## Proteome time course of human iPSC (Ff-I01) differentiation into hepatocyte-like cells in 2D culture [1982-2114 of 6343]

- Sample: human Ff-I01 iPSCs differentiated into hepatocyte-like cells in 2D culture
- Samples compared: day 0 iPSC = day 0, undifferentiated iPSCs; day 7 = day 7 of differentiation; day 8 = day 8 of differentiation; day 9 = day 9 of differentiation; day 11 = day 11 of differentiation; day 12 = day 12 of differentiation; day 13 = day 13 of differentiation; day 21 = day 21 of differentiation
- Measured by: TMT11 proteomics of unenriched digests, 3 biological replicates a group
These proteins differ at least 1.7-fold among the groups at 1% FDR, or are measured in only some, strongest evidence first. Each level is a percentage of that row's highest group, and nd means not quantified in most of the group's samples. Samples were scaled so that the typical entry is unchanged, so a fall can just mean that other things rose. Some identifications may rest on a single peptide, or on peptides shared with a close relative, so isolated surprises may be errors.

gene,protein name,day 0 iPSC,day 7,day 8,day 9,day 11,day 12,day 13,day 21
THAP11,THAP domain-containing protein 11,98,100,90,87,74,57,46,25
SNX3,Sorting nexin-3,28,23,25,30,32,32,39,100
CCDC71,Coiled-coil domain-containing protein 71,61,88,93,85,100,76,70,24
IFI30,Gamma-interferon-inducible lysosomal thiol reductase,12,29,24,31,29,26,24,100
PSMG4,Proteasome assembly chaperone 4,100,25,27,30,24,21,19,19
SIX5,Homeobox protein SIX5,100,87,86,69,46,37,35,25
PAWR,PRKC apoptosis WT1 regulator protein,100,25,22,27,32,29,28,35
MLF2,Myeloid leukemia factor 2,52,100,80,65,63,48,50,28
AATF,Protein AATF,52,100,85,63,47,45,39,22
ANXA1,Annexin,20,24,25,27,15,16,18,100
EFR3A,Protein EFR3 homolog A,22,31,39,35,46,64,79,100
TCEA1,Transcription elongation factor A protein 1,100,54,48,55,48,32,27,17
TMEM181,Transmembrane protein 181,30,25,32,30,55,68,82,100
ANKRD10,Ankyrin repeat domain-containing protein 10,100,37,44,41,35,22,13,21
ZNF512B,Zinc finger protein 512B,14,64,59,74,85,100,86,69
AARS1,"Alanine--tRNA ligase, cytoplasmic",100,35,34,31,21,22,23,25
ARL8A,ADP-ribosylation factor-like protein 8A,22,76,80,64,56,59,67,100
NLN,"Neurolysin, mitochondrial",100,30,34,37,42,42,48,42
TRIM33,E3 ubiquitin-protein ligase TRIM33,100,71,71,73,74,65,56,29
MBD3,Methyl-CpG-binding domain protein 3,54,100,82,73,57,41,38,25
SMCHD1,Structural maintenance of chromosomes flexible hinge domain-containing protein 1,74,100,90,85,82,64,67,26
MOB3B,MOB kinase activator 3B,86,20,27,25,36,47,37,100
QTRT2,Queuine tRNA-ribosyltransferase accessory subunit 2,100,34,35,30,27,25,27,23
FARSA,Phenylalanine--tRNA ligase alpha subunit,100,34,35,36,37,33,30,34
POLR1G,DNA-directed RNA polymerase I subunit RPA34,89,100,85,62,65,62,59,22
MYO9A,Unconventional myosin-IXa,30,26,45,53,97,100,88,63
ERLIN1,Erlin-1,18,49,56,42,62,74,73,100
MLYCD,"Malonyl-CoA decarboxylase, mitochondrial",23,45,42,37,39,45,55,100
TM9SF3,Transmembrane 9 superfamily member 3,23,38,45,34,49,59,70,100
PGAP6,Post-GPI attachment to proteins factor 6,23,24,29,28,44,52,64,100
ARFGEF3,Brefeldin A-inhibited guanine nucleotide-exchange protein 3,100,34,35,30,23,20,14,23
PCDH10,Protocadherin-10,15,100,85,69,36,31,39,40
YBX3,Y-box-binding protein 3,100,37,40,29,27,18,18,18
GHDC,GH3 domain-containing protein,15,40,38,32,30,33,46,100
PBXIP1,Pre-B-cell leukemia transcription factor-interacting protein 1,25,100,98,81,57,60,62,97
MPDZ,Multiple PDZ domain protein,53,36,42,38,26,32,43,100
FARSB,Phenylalanine--tRNA ligase beta subunit,100,31,33,34,35,31,28,28
ALG2,"Alpha-1,3/1,6-mannosyltransferase ALG2",22,45,46,35,38,47,50,100
NOMO2,BOS complex subunit NOMO2,24,70,66,54,56,67,74,100
PTPRG,Receptor-type tyrosine-protein phosphatase gamma,22,34,33,31,52,87,100,33
RAB14,Ras-related protein Rab-14,21,33,38,31,33,46,53,100
MECP2,Methyl-CpG-binding protein 2,17,63,80,85,84,100,75,53
COPA,Coatomer subunit alpha,35,29,34,37,47,69,57,100
DLG1,Disks large homolog 1,26,29,30,35,46,61,70,100
POLE,DNA polymerase,100,50,50,42,30,25,22,20
STAT5A,Signal transducer and activator of transcription,100,37,40,27,15,15,14,23
SEPT6,Septin-6,81,43,43,40,31,24,30,100
SYAP1,Synapse-associated protein 1,39,29,33,30,53,68,75,100
PCYT2,Ethanolamine-phosphate cytidylyltransferase,20,21,23,45,58,67,72,100
UBXN7,UBX domain-containing protein 7,100,63,54,54,44,35,34,23
COPG2,Coatomer subunit gamma-2,100,31,36,41,49,42,39,24
INTS6L,Integrator complex subunit 6-like,16,35,31,27,34,39,52,100
FEN1,Flap endonuclease 1,100,96,84,70,54,37,32,15
HSPG2,Basement membrane-specific heparan sulfate proteoglycan core protein,12,28,43,74,99,100,97,36
EHBP1,EH domain-binding protein 1,83,29,34,41,61,72,77,100
SLC16A3,Monocarboxylate transporter 4,8,100,53,55,55,49,33,98
CHSY3,Chondroitin sulfate synthase 3,19,20,21,26,33,66,100,81
NCLN,BOS complex subunit NCLN,21,73,78,58,61,76,71,100
SRPRA,Signal recognition particle receptor subunit alpha,21,42,49,35,43,56,74,100
EI24,Etoposide-induced protein 2.4 homolog,18,90,100,83,76,89,73,54
MCCC2,"Methylcrotonoyl-CoA carboxylase beta chain, mitochondrial",50,24,30,30,38,44,61,100
PICALM,Phosphatidylinositol-binding clathrin assembly protein,27,63,56,49,63,78,94,100
EFNB1,Ephrin-B1,24,36,36,32,52,83,100,20
PSME3,Proteasome activator complex subunit 3,100,52,47,46,39,25,25,19
NACA,Nascent polypeptide-associated complex subunit alpha,100,26,23,26,25,18,16,25
AP5Z1,AP-5 complex subunit zeta-1,13,14,15,16,17,22,24,100
PPP1R37,Protein phosphatase 1 regulatory subunit 37,41,19,22,27,34,49,48,100
AFG1L,AFG1-like ATPase,24,36,35,30,34,38,50,100
UBL3,Ubiquitin-like protein 3,27,30,27,28,41,60,85,100
ENTPD6,Ectonucleoside triphosphate diphosphohydrolase 6,23,67,73,73,84,100,99,49
SLC12A4,Solute carrier family 12 member 4,22,28,33,32,33,42,55,100
PREPL,Prolyl endopeptidase-like,100,45,48,47,35,31,28,25
GOLGA2,Golgin subfamily A member 2,21,52,59,42,60,74,95,100
PGM3,Phosphoacetylglucosamine mutase,31,17,18,20,21,31,40,100
MACF1,Microtubule actin crosslinking factor 1,81,27,40,52,81,86,100,81
TMEM115,Transmembrane protein 115,16,45,48,35,36,48,55,100
AP1M1,AP-1 complex subunit mu-1,41,32,29,34,45,55,65,100
PPM1B,Protein phosphatase 1B,100,23,22,27,23,23,21,29
TMEM200B,Transmembrane protein 200B,10,53,48,50,63,80,100,59
NCAPH2,Condensin-2 complex subunit H2,100,49,51,50,39,23,27,17
PTGR2,Prostaglandin reductase 2,100,20,21,22,20,18,21,33
NVL,Nuclear valosin-containing protein-like,78,100,80,65,57,50,49,25
ESYT2,Extended synaptotagmin-2,22,48,53,45,56,84,100,90
DKFZp566H1924,Neuroplastin,23,47,46,58,67,75,90,100
GABPA,GA-binding protein alpha chain,100,69,51,48,46,33,32,21
CPD,Carboxypeptidase D,28,25,32,25,49,76,100,91
CTNNA1,Catenin alpha-1,24,39,47,45,52,72,78,100
FAM162A,Protein FAM162A,21,16,21,21,30,46,79,100
CNPY2,Protein canopy homolog 2,23,50,41,34,36,46,63,100
TXNDC5,Thioredoxin domain-containing protein 5,22,21,19,23,34,55,63,100
FOXK1,Forkhead box protein K1,32,92,100,87,79,69,58,35
CLIP2,CAP-Gly domain-containing linker protein 2,100,53,56,49,38,22,22,51
SRPK1,SRSF protein kinase 1,100,38,42,35,38,39,31,22
SFXN4,Sideroflexin-4,23,33,33,30,47,54,61,100
BRD3,Bromodomain-containing protein 3,63,100,86,86,64,46,34,29
GPR89A,Golgi pH regulator A,22,51,53,46,50,55,61,100
DEK,Protein DEK,100,79,56,60,53,36,29,26
MID1IP1,Mid1-interacting protein 1,92,24,21,22,49,84,100,54
DNAJB11,DnaJ homolog subfamily B member 11,23,69,56,44,45,50,61,100
RPS4Y1,"40S ribosomal protein S4, Y isoform 1",61,27,31,41,56,79,80,100
SYNE3,Nesprin-3,11,39,56,65,70,100,83,62
POLR1E,DNA-directed RNA polymerase I subunit RPA49,59,100,90,81,73,68,57,20
OGA,Protein O-GlcNAcase,100,66,69,81,69,67,46,18
KIF5C,Kinesin heavy chain isoform 5C,100,68,72,74,44,35,31,23
ITGB5,Integrin beta-5,26,100,93,92,76,74,66,30
CLPTM1,Putative lipid scramblase CLPTM1,20,44,51,44,45,60,69,100
MMUT,"Methylmalonyl-CoA mutase, mitochondrial",23,28,37,32,43,51,69,100
JMJD1C,Probable JmjC domain-containing histone demethylation protein 2C,100,78,78,74,65,48,44,30
STK39,STE20/SPS1-related proline-alanine-rich protein kinase,100,34,37,36,24,20,16,45
SRGAP2,SLIT-ROBO Rho GTPase-activating protein 2,80,84,91,100,72,59,47,26
RADIL,Ras-associating and dilute domain-containing protein,28,85,100,92,55,26,30,18
RAD18,E3 ubiquitin-protein ligase RAD18,100,43,40,35,26,21,23,20
UBAC2,Ubiquitin-associated domain-containing protein 2,20,96,100,70,69,83,88,88
COA6,Cytochrome c oxidase assembly factor 6 homolog,23,33,33,24,34,37,45,100
ENPP1,Ectonucleotide pyrophosphatase/phosphodiesterase family member 1,30,21,23,27,40,77,100,90
ATP5IF1,"ATPase inhibitor, mitochondrial",13,85,88,81,61,65,95,100
DSG2,Desmoglein-2,22,70,100,94,72,66,54,72
SHROOM3,Protein Shroom3,42,27,27,23,22,23,24,100
SGO2,Shugoshin 2,54,70,87,100,40,26,23,20
EEF1A2,Elongation factor 1-alpha 2,97,100,100,88,47,36,23,85
YJU2,Splicing factor YJU2,100,58,48,51,44,32,31,26
PAFAH2,"Platelet-activating factor acetylhydrolase 2, cytoplasmic",19,25,25,19,23,29,29,100
C6orf89,Bombesin receptor-activated protein C6orf89,18,68,80,62,78,99,100,91
MRFAP1,MORF4 family-associated protein 1,100,63,58,65,38,23,27,27
NID1,Nidogen-1,18,19,26,37,100,79,87,39
MIDEAS,Mitotic deacetylase-associated SANT domain protein,25,69,64,64,80,92,100,58
SEC16A,Protein transport protein Sec16A,34,29,29,28,35,41,52,100
ATRIP,ATR-interacting protein,100,41,49,49,39,30,29,17
PEX16,Peroxisomal membrane protein PEX16,16,44,38,26,40,52,62,100
SELENOH,Selenoprotein H,100,74,89,99,100,88,76,23
SLC25A22,Mitochondrial glutamate carrier 1,23,46,47,39,51,61,89,100
TRMU,Mitochondrial tRNA-specific 2-thiouridylase 1,24,100,86,64,57,53,66,93
LBR,Delta(14)-sterol reductase LBR,20,81,76,92,88,100,83,77